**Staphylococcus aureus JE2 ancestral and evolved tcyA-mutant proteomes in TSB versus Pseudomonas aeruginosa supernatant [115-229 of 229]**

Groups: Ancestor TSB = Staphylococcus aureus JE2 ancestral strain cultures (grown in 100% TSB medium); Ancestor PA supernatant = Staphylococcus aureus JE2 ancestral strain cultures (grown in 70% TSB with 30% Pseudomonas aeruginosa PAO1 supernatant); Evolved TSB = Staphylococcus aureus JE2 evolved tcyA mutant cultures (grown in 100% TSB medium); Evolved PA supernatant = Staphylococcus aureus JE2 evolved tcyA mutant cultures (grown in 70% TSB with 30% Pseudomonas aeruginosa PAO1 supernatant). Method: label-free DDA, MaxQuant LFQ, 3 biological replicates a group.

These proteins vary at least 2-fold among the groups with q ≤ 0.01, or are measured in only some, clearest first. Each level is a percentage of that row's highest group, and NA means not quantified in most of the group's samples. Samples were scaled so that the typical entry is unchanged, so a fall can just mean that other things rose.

  penicillin-binding protein 2 (lcl_CP020619.1_prot_ARG45951.1_1501)	Ancestor TSB = 100, Ancestor PA supernatant = 57, Evolved TSB = 94, Evolved PA supernatant = 27
  hypothetical protein (lcl_CP020619.1_prot_ARG46868.1_2479)	Ancestor TSB = 95, Ancestor PA supernatant = 37, Evolved TSB = 100, Evolved PA supernatant = 41
  ferrochelatase (lcl_CP020619.1_prot_ARG46394.1_1972)	Ancestor TSB = 30, Ancestor PA supernatant = 100, Evolved TSB = 26, Evolved PA supernatant = 62
  serine--tRNA ligase (lcl_CP020619.1_prot_ARG44550.1_10)	Ancestor TSB = 68, Ancestor PA supernatant = 39, Evolved TSB = 100, Evolved PA supernatant = 38
  iron ABC transporter substrate-binding protein (lcl_CP020619.1_prot_ARG45284.1_802)	Ancestor TSB = 34, Ancestor PA supernatant = 100, Evolved TSB = 32, Evolved PA supernatant = 50
  NADP-dependent oxidoreductase (lcl_CP020619.1_prot_ARG46751.1_2353)	Ancestor TSB = 39, Ancestor PA supernatant = 100, Evolved TSB = 41, Evolved PA supernatant = 95
  PTS trehalose transporter subunit IIBC (lcl_CP020619.1_prot_ARG44993.1_494)	Ancestor TSB = 32, Ancestor PA supernatant = 81, Evolved TSB = 41, Evolved PA supernatant = 100
  Fe-S cluster assembly protein SufB (lcl_CP020619.1_prot_ARG45392.1_919)	Ancestor TSB = 44, Ancestor PA supernatant = 100, Evolved TSB = 40, Evolved PA supernatant = 90
  NAD(P)-dependent oxidoreductase (lcl_CP020619.1_prot_ARG44939.1_435)	Ancestor TSB = 38, Ancestor PA supernatant = 79, Evolved TSB = 36, Evolved PA supernatant = 100
  glycine/betaine ABC transporter permease (lcl_CP020619.1_prot_ARG45265.1_781)	Ancestor TSB = 100, Ancestor PA supernatant = 44, Evolved TSB = 99, Evolved PA supernatant = 28
  hypothetical protein (lcl_CP020619.1_prot_ARG44918.1_414)	Ancestor TSB = 100, Ancestor PA supernatant = 55, Evolved TSB = 68, Evolved PA supernatant = 22
  hypothetical protein (lcl_CP020619.1_prot_ARG45152.1_667)	Ancestor TSB = 89, Ancestor PA supernatant = 56, Evolved TSB = 100, Evolved PA supernatant = 29
  ferredoxin (lcl_CP020619.1_prot_ARG45985.1_1538)	Ancestor TSB = 21, Ancestor PA supernatant = 100, Evolved TSB = 25, Evolved PA supernatant = 74
  hypothetical protein (lcl_CP020619.1_prot_ARG45288.1_807)	Ancestor TSB = 75, Ancestor PA supernatant = 30, Evolved TSB = 100, Evolved PA supernatant = NA
  peptide ABC transporter ATP-binding protein (lcl_CP020619.1_prot_ARG45466.1_995)	Ancestor TSB = 100, Ancestor PA supernatant = 29, Evolved TSB = 77, Evolved PA supernatant = 42
  diacetyl reductase ((S)-acetoin forming) (lcl_CP020619.1_prot_ARG44663.1_140)	Ancestor TSB = 39, Ancestor PA supernatant = 100, Evolved TSB = 36, Evolved PA supernatant = 82
  phosphoribosylformylglycinamidine synthase subunit PurQ (lcl_CP020619.1_prot_ARG45547.1_1080)	Ancestor TSB = 100, Ancestor PA supernatant = 44, Evolved TSB = 67, Evolved PA supernatant = 24
  methionine import ATP-binding protein MetN 1 (lcl_CP020619.1_prot_ARG44981.1_482)	Ancestor TSB = 100, Ancestor PA supernatant = NA, Evolved TSB = 48, Evolved PA supernatant = 25
  class I fructose-bisphosphate aldolase (lcl_CP020619.1_prot_ARG47177.1_2814)	Ancestor TSB = 29, Ancestor PA supernatant = 100, Evolved TSB = 30, Evolved PA supernatant = 82
  serine hydroxymethyltransferase (lcl_CP020619.1_prot_ARG46676.1_2274)	Ancestor TSB = 100, Ancestor PA supernatant = 39, Evolved TSB = 95, Evolved PA supernatant = 47
  GNAT family N-acetyltransferase (lcl_CP020619.1_prot_ARG45198.1_713)	Ancestor TSB = 33, Ancestor PA supernatant = 69, Evolved TSB = 43, Evolved PA supernatant = 100
  protein FmtA (lcl_CP020619.1_prot_ARG45536.1_1067)	Ancestor TSB = 100, Ancestor PA supernatant = 54, Evolved TSB = 96, Evolved PA supernatant = 38
  HAD family hydrolase (lcl_CP020619.1_prot_ARG45084.1_588)	Ancestor TSB = 42, Ancestor PA supernatant = 100, Evolved TSB = 33, Evolved PA supernatant = 84
  nickel ABC transporter, nickel/metallophore periplasmic binding protein (lcl_CP020619.1_prot_ARG47041.1_2662)	Ancestor TSB = 100, Ancestor PA supernatant = 66, Evolved TSB = 79, Evolved PA supernatant = 26
  DNA-binding protein (lcl_CP020619.1_prot_ARG45658.1_1195)	Ancestor TSB = 100, Ancestor PA supernatant = 37, Evolved TSB = 65, Evolved PA supernatant = 29
  phosphoribosylformylglycinamidine synthase subunit PurL (lcl_CP020619.1_prot_ARG45548.1_1081)	Ancestor TSB = 100, Ancestor PA supernatant = 37, Evolved TSB = 89, Evolved PA supernatant = 42
  hypothetical protein (lcl_CP020619.1_prot_ARG45726.1_1266)	Ancestor TSB = 100, Ancestor PA supernatant = 26, Evolved TSB = 82, Evolved PA supernatant = NA
  two-component sensor histidine kinase (lcl_CP020619.1_prot_ARG45247.1_763)	Ancestor TSB = 94, Ancestor PA supernatant = 37, Evolved TSB = 100, Evolved PA supernatant = 33
  uroporphyrinogen decarboxylase (lcl_CP020619.1_prot_ARG46395.1_1973)	Ancestor TSB = 54, Ancestor PA supernatant = 100, Evolved TSB = 41, Evolved PA supernatant = 98
  NADPH-dependent oxidoreductase (lcl_CP020619.1_prot_ARG44922.1_418)	Ancestor TSB = 26, Ancestor PA supernatant = 67, Evolved TSB = 28, Evolved PA supernatant = 100
  LLM class flavin-dependent oxidoreductase (lcl_CP020619.1_prot_ARG46185.1_1747)	Ancestor TSB = 39, Ancestor PA supernatant = 87, Evolved TSB = 48, Evolved PA supernatant = 100
  signal peptidase IB (lcl_CP020619.1_prot_ARG45443.1_972)	Ancestor TSB = 92, Ancestor PA supernatant = 64, Evolved TSB = 100, Evolved PA supernatant = 30
  acyl-CoA dehydrogenase (lcl_CP020619.1_prot_ARG46845.1_2454)	Ancestor TSB = 40, Ancestor PA supernatant = 79, Evolved TSB = 41, Evolved PA supernatant = 100
  hypothetical protein (lcl_CP020619.1_prot_ARG47033.1_2654)	Ancestor TSB = 76, Ancestor PA supernatant = 36, Evolved TSB = 100, Evolved PA supernatant = 30
  30S ribosomal protein S21 (lcl_CP020619.1_prot_ARG46139.1_1699)	Ancestor TSB = 36, Ancestor PA supernatant = 79, Evolved TSB = 51, Evolved PA supernatant = 100
  indolepyruvate decarboxylase (lcl_CP020619.1_prot_ARG44724.1_207)	Ancestor TSB = 100, Ancestor PA supernatant = 37, Evolved TSB = 95, Evolved PA supernatant = 36
  iron ABC transporter substrate-binding protein (lcl_CP020619.1_prot_ARG44650.1_127)	Ancestor TSB = 100, Ancestor PA supernatant = 65, Evolved TSB = 72, Evolved PA supernatant = 32
  glycyl-glycine endopeptidase LytM (lcl_CP020619.1_prot_ARG44807.1_298)	Ancestor TSB = 27, Ancestor PA supernatant = 66, Evolved TSB = 29, Evolved PA supernatant = 100
  lipoate--protein ligase (lcl_CP020619.1_prot_ARG45503.1_1033)	Ancestor TSB = 53, Ancestor PA supernatant = 100, Evolved TSB = 45, Evolved PA supernatant = 88
  DNA-binding response regulator (lcl_CP020619.1_prot_ARG46599.1_2192)	Ancestor TSB = 94, Ancestor PA supernatant = 41, Evolved TSB = 100, Evolved PA supernatant = 58
  bifunctional 3-deoxy-7-phosphoheptulonate synthase/chorismate mutase (lcl_CP020619.1_prot_ARG46297.1_1864)	Ancestor TSB = 100, Ancestor PA supernatant = 49, Evolved TSB = 87, Evolved PA supernatant = 42
  hypothetical protein (lcl_CP020619.1_prot_ARG44972.1_473)	Ancestor TSB = 29, Ancestor PA supernatant = 100, Evolved TSB = 28, Evolved PA supernatant = 88
  ABC transporter substrate-binding protein (lcl_CP020619.1_prot_ARG46740.1_2341)	Ancestor TSB = 45, Ancestor PA supernatant = 100, Evolved TSB = 44, Evolved PA supernatant = 84
  excinuclease ABC subunit B (lcl_CP020619.1_prot_ARG45308.1_827)	Ancestor TSB = 100, Ancestor PA supernatant = 43, Evolved TSB = 88, Evolved PA supernatant = 49
  hypothetical protein (lcl_CP020619.1_prot_ARG44563.1_23)	Ancestor TSB = 95, Ancestor PA supernatant = 45, Evolved TSB = 100, Evolved PA supernatant = 31
  hypothetical protein (lcl_CP020619.1_prot_ARG45821.1_1365)	Ancestor TSB = 47, Ancestor PA supernatant = 90, Evolved TSB = 50, Evolved PA supernatant = 100
  LLM class flavin-dependent oxidoreductase (lcl_CP020619.1_prot_ARG44878.1_371)	Ancestor TSB = 33, Ancestor PA supernatant = 86, Evolved TSB = 55, Evolved PA supernatant = 100
  lcl_CP020619.1_prot_ARG46051.1_1609	Ancestor TSB = 100, Ancestor PA supernatant = 42, Evolved TSB = 92, Evolved PA supernatant = 44
  argininosuccinate synthase (lcl_CP020619.1_prot_ARG45439.1_968)	Ancestor TSB = 100, Ancestor PA supernatant = 42, Evolved TSB = 32, Evolved PA supernatant = 30
  heme-binding protein (lcl_CP020619.1_prot_ARG45114.1_618)	Ancestor TSB = 40, Ancestor PA supernatant = 89, Evolved TSB = 46, Evolved PA supernatant = 100
  transcriptional regulator (lcl_CP020619.1_prot_ARG46946.1_2563)	Ancestor TSB = 92, Ancestor PA supernatant = 42, Evolved TSB = 100, Evolved PA supernatant = 55
  hypothetical protein (lcl_CP020619.1_prot_ARG45145.1_660)	Ancestor TSB = 91, Ancestor PA supernatant = 33, Evolved TSB = 100, Evolved PA supernatant = 50
  spermidine/putrescine ABC transporter substrate-binding protein (lcl_CP020619.1_prot_ARG45583.1_1117)	Ancestor TSB = 100, Ancestor PA supernatant = 55, Evolved TSB = 60, Evolved PA supernatant = 35
  ribokinase (lcl_CP020619.1_prot_ARG44799.1_289)	Ancestor TSB = 74, Ancestor PA supernatant = 34, Evolved TSB = 100, Evolved PA supernatant = 47
  cell wall amidase (lcl_CP020619.1_prot_ARG46194.1_1756)	Ancestor TSB = 100, Ancestor PA supernatant = 54, Evolved TSB = 94, Evolved PA supernatant = 36
  amidophosphoribosyltransferase (lcl_CP020619.1_prot_ARG45549.1_1082)	Ancestor TSB = 100, Ancestor PA supernatant = 46, Evolved TSB = 90, Evolved PA supernatant = 45
  galactose mutarotase (lcl_CP020619.1_prot_ARG46897.1_2510)	Ancestor TSB = 47, Ancestor PA supernatant = 100, Evolved TSB = 57, Evolved PA supernatant = 96
  hypothetical protein (lcl_CP020619.1_prot_ARG45153.1_668)	Ancestor TSB = 81, Ancestor PA supernatant = 39, Evolved TSB = 100, Evolved PA supernatant = 38
  ribosomal subunit interface protein (lcl_CP020619.1_prot_ARG45300.1_819)	Ancestor TSB = 45, Ancestor PA supernatant = 100, Evolved TSB = 41, Evolved PA supernatant = 63
  multidrug transporter (lcl_CP020619.1_prot_ARG46820.1_2427)	Ancestor TSB = 100, Ancestor PA supernatant = 50, Evolved TSB = 88, Evolved PA supernatant = 40
  haloacid dehalogenase (lcl_CP020619.1_prot_ARG45098.1_602)	Ancestor TSB = 100, Ancestor PA supernatant = 43, Evolved TSB = 58, Evolved PA supernatant = 34
  Ornithine aminotransferase 2 (lcl_CP020619.1_prot_ARG45434.1_962)	Ancestor TSB = 100, Ancestor PA supernatant = 48, Evolved TSB = 86, Evolved PA supernatant = 57
  recombinase RarA (lcl_CP020619.1_prot_ARG46189.1_1751)	Ancestor TSB = 100, Ancestor PA supernatant = 45, Evolved TSB = 83, Evolved PA supernatant = 56
  2-succinyl-5-enolpyruvyl-6-hydroxy-3-cyclohexene-1-carboxylate synthase (lcl_CP020619.1_prot_ARG45522.1_1053)	Ancestor TSB = 37, Ancestor PA supernatant = 100, Evolved TSB = 35, Evolved PA supernatant = 99
  alpha/beta hydrolase (lcl_CP020619.1_prot_ARG45147.1_662)	Ancestor TSB = 48, Ancestor PA supernatant = 100, Evolved TSB = 43, Evolved PA supernatant = 91
  O-acetyltransferase OatA (lcl_CP020619.1_prot_ARG47140.1_2774)	Ancestor TSB = 100, Ancestor PA supernatant = 57, Evolved TSB = 80, Evolved PA supernatant = 39
  epimerase (lcl_CP020619.1_prot_ARG47013.1_2632)	Ancestor TSB = 47, Ancestor PA supernatant = 100, Evolved TSB = 57, Evolved PA supernatant = 96
  ribose-5-phosphate isomerase (lcl_CP020619.1_prot_ARG46895.1_2508)	Ancestor TSB = 39, Ancestor PA supernatant = 84, Evolved TSB = 44, Evolved PA supernatant = 100
  glycine/betaine ABC transporter ATP-binding protein (lcl_CP020619.1_prot_ARG47020.1_2639)	Ancestor TSB = 42, Ancestor PA supernatant = 93, Evolved TSB = 71, Evolved PA supernatant = 100
  UDP-glucose 4-epimerase (lcl_CP020619.1_prot_ARG45077.1_581)	Ancestor TSB = 100, Ancestor PA supernatant = 57, Evolved TSB = 82, Evolved PA supernatant = 42
  epimerase (lcl_CP020619.1_prot_ARG45320.1_841)	Ancestor TSB = 100, Ancestor PA supernatant = 45, Evolved TSB = 88, Evolved PA supernatant = 61
  alpha/beta hydrolase (lcl_CP020619.1_prot_ARG46752.1_2354)	Ancestor TSB = 93, Ancestor PA supernatant = 54, Evolved TSB = 100, Evolved PA supernatant = 40
  hypothetical protein (lcl_CP020619.1_prot_ARG44811.1_302)	Ancestor TSB = 46, Ancestor PA supernatant = 100, Evolved TSB = 48, Evolved PA supernatant = 93
  antibiotic ABC transporter ATP-binding protein (lcl_CP020619.1_prot_ARG45183.1_698)	Ancestor TSB = 100, Ancestor PA supernatant = 40, Evolved TSB = 94, Evolved PA supernatant = 62
  iron-sulfur cluster assembly scaffold protein NifU (lcl_CP020619.1_prot_ARG45391.1_918)	Ancestor TSB = 36, Ancestor PA supernatant = 100, Evolved TSB = 38, Evolved PA supernatant = 73
  ferrichrome ABC transporter substrate-binding protein (lcl_CP020619.1_prot_ARG46844.1_2453)	Ancestor TSB = 100, Ancestor PA supernatant = 75, Evolved TSB = 87, Evolved PA supernatant = 38
  VOC family protein (lcl_CP020619.1_prot_ARG47164.1_2800)	Ancestor TSB = 39, Ancestor PA supernatant = 100, Evolved TSB = 41, Evolved PA supernatant = 65
  butyryl-CoA dehydrogenase (lcl_CP020619.1_prot_ARG44713.1_194)	Ancestor TSB = 78, Ancestor PA supernatant = 44, Evolved TSB = 100, Evolved PA supernatant = 74
  serine protease (lcl_CP020619.1_prot_ARG45498.1_1028)	Ancestor TSB = 100, Ancestor PA supernatant = 56, Evolved TSB = 83, Evolved PA supernatant = 41
  tandem-type lipoprotein (lcl_CP020619.1_prot_ARG47059.1_2680)	Ancestor TSB = 84, Ancestor PA supernatant = 32, Evolved TSB = 100, Evolved PA supernatant = NA
  1-pyrroline-5-carboxylate dehydrogenase (lcl_CP020619.1_prot_ARG47128.1_2761)	Ancestor TSB = 100, Ancestor PA supernatant = 46, Evolved TSB = 80, Evolved PA supernatant = 58
  DEAD/DEAH box family ATP-dependent RNA helicase (lcl_CP020619.1_prot_ARG46642.1_2239)	Ancestor TSB = 100, Ancestor PA supernatant = 45, Evolved TSB = 81, Evolved PA supernatant = 46
  ATP-binding protein (lcl_CP020619.1_prot_ARG47370.1_2191)	Ancestor TSB = 93, Ancestor PA supernatant = 37, Evolved TSB = 100, Evolved PA supernatant = 60
  hypothetical protein (lcl_CP020619.1_prot_ARG45573.1_1107)	Ancestor TSB = 81, Ancestor PA supernatant = 51, Evolved TSB = 100, Evolved PA supernatant = 38
  protoporphyrinogen oxidase (lcl_CP020619.1_prot_ARG46393.1_1971)	Ancestor TSB = 49, Ancestor PA supernatant = 88, Evolved TSB = 47, Evolved PA supernatant = 100
  adenylosuccinate lyase (lcl_CP020619.1_prot_ARG46475.1_2060)	Ancestor TSB = 87, Ancestor PA supernatant = 47, Evolved TSB = 100, Evolved PA supernatant = 58
  ketol-acid reductoisomerase (lcl_CP020619.1_prot_ARG46615.1_2212)	Ancestor TSB = 100, Ancestor PA supernatant = 47, Evolved TSB = 68, Evolved PA supernatant = 41
  hypothetical protein (lcl_CP020619.1_prot_ARG46446.1_2029)	Ancestor TSB = 49, Ancestor PA supernatant = 92, Evolved TSB = 56, Evolved PA supernatant = 100
  aminotransferase (lcl_CP020619.1_prot_ARG45390.1_917)	Ancestor TSB = 48, Ancestor PA supernatant = 98, Evolved TSB = 46, Evolved PA supernatant = 100
  hydrolase in agr operon (lcl_CP020619.1_prot_ARG46595.1_2187)	Ancestor TSB = 47, Ancestor PA supernatant = 94, Evolved TSB = 48, Evolved PA supernatant = 100
  guanosine monophosphate reductase (lcl_CP020619.1_prot_ARG45833.1_1378)	Ancestor TSB = 100, Ancestor PA supernatant = 49, Evolved TSB = 83, Evolved PA supernatant = 54
  phosphopantetheine adenylyltransferase (lcl_CP020619.1_prot_ARG45606.1_1140)	Ancestor TSB = 42, Ancestor PA supernatant = 75, Evolved TSB = 46, Evolved PA supernatant = 100
  arginase (lcl_CP020619.1_prot_ARG46726.1_2326)	Ancestor TSB = 100, Ancestor PA supernatant = 49, Evolved TSB = 73, Evolved PA supernatant = 63
  LysR family transcriptional regulator (lcl_CP020619.1_prot_ARG44990.1_491)	Ancestor TSB = 100, Ancestor PA supernatant = 20, Evolved TSB = 59, Evolved PA supernatant = NA
  DUF697 domain-containing protein (lcl_CP020619.1_prot_ARG45561.1_1095)	Ancestor TSB = 47, Ancestor PA supernatant = 90, Evolved TSB = 64, Evolved PA supernatant = 100
  hypothetical protein (lcl_CP020619.1_prot_ARG45980.1_1533)	Ancestor TSB = 54, Ancestor PA supernatant = 100, Evolved TSB = 47, Evolved PA supernatant = 85
  transporter associated domain protein (lcl_CP020619.1_prot_ARG45244.1_760)	Ancestor TSB = 93, Ancestor PA supernatant = 45, Evolved TSB = 100, Evolved PA supernatant = 50
  arylamine N-acetyltransferase (lcl_CP020619.1_prot_ARG47278.1_2919)	Ancestor TSB = 53, Ancestor PA supernatant = 91, Evolved TSB = 48, Evolved PA supernatant = 100
  ATP-grasp domain-containing protein (lcl_CP020619.1_prot_ARG46695.1_2294)	Ancestor TSB = 100, Ancestor PA supernatant = 48, Evolved TSB = 70, Evolved PA supernatant = 46
  ribonuclease Y (lcl_CP020619.1_prot_ARG45771.1_1314)	Ancestor TSB = 82, Ancestor PA supernatant = 48, Evolved TSB = 100, Evolved PA supernatant = 60
  hypothetical protein (lcl_CP020619.1_prot_ARG45766.1_1309)	Ancestor TSB = 100, Ancestor PA supernatant = 71, Evolved TSB = 86, Evolved PA supernatant = 49
  hypothetical protein (lcl_CP020619.1_prot_ARG44886.1_381)	Ancestor TSB = NA, Ancestor PA supernatant = 100, Evolved TSB = NA, Evolved PA supernatant = 46
  staphopain B (lcl_CP020619.1_prot_ARG45526.1_1057)	Ancestor TSB = 42, Ancestor PA supernatant = NA, Evolved TSB = 100, Evolved PA supernatant = NA
  hypothetical protein (lcl_CP020619.1_prot_ARG47057.1_2678)	Ancestor TSB = NA, Ancestor PA supernatant = 100, Evolved TSB = NA, Evolved PA supernatant = 38
  fibronectin-binding protein (lcl_CP020619.1_prot_ARG47071.1_2698)	Ancestor TSB = 51, Ancestor PA supernatant = NA, Evolved TSB = 100, Evolved PA supernatant = NA
  leucotoxin LukD (lcl_CP020619.1_prot_ARG45992.1_1546)	Ancestor TSB = 52, Ancestor PA supernatant = NA, Evolved TSB = 100, Evolved PA supernatant = NA
  pyruvate formate-lyase-activating enzyme (lcl_CP020619.1_prot_ARG44756.1_240)	Ancestor TSB = NA, Ancestor PA supernatant = 100, Evolved TSB = NA, Evolved PA supernatant = 64
  ABC transporter permease (lcl_CP020619.1_prot_ARG46423.1_2003)	Ancestor TSB = 100, Ancestor PA supernatant = NA, Evolved TSB = 62, Evolved PA supernatant = NA
  delta-hemolysin (lcl_CP020619.1_prot_ARG46596.1_2188)	Ancestor TSB = 100, Ancestor PA supernatant = NA, Evolved TSB = 85, Evolved PA supernatant = NA
  N-acetylmuramoyl-L-alanine amidase (lcl_CP020619.1_prot_ARG47380.1_2477)	Ancestor TSB = 90, Ancestor PA supernatant = NA, Evolved TSB = 100, Evolved PA supernatant = NA
  ATP synthase subunit C (lcl_CP020619.1_prot_ARG46671.1_2269)	Ancestor TSB = NA, Ancestor PA supernatant = 78, Evolved TSB = NA, Evolved PA supernatant = 100
  ENSEMBL:ENSBTAP00000024466 (Bos taurus) 44 kDa protein (zz_Y-FGCZCont00459_)	Ancestor TSB = 100, Ancestor PA supernatant = NA, Evolved TSB = 90, Evolved PA supernatant = NA
  iron-regulated surface determinant protein H (lcl_CP020619.1_prot_ARG46290.1_1857)	Ancestor TSB = 91, Ancestor PA supernatant = NA, Evolved TSB = 100, Evolved PA supernatant = NA
  glycerol-3-phosphate responsive antiterminator (lcl_CP020619.1_prot_ARG45782.1_1325)	Ancestor TSB = NA, Ancestor PA supernatant = 100, Evolved TSB = 96, Evolved PA supernatant = 91
  zinc metallopeptidase (lcl_CP020619.1_prot_ARG47348.1_1511)	Ancestor TSB = NA, Ancestor PA supernatant = NA, Evolved TSB = NA, Evolved PA supernatant = 100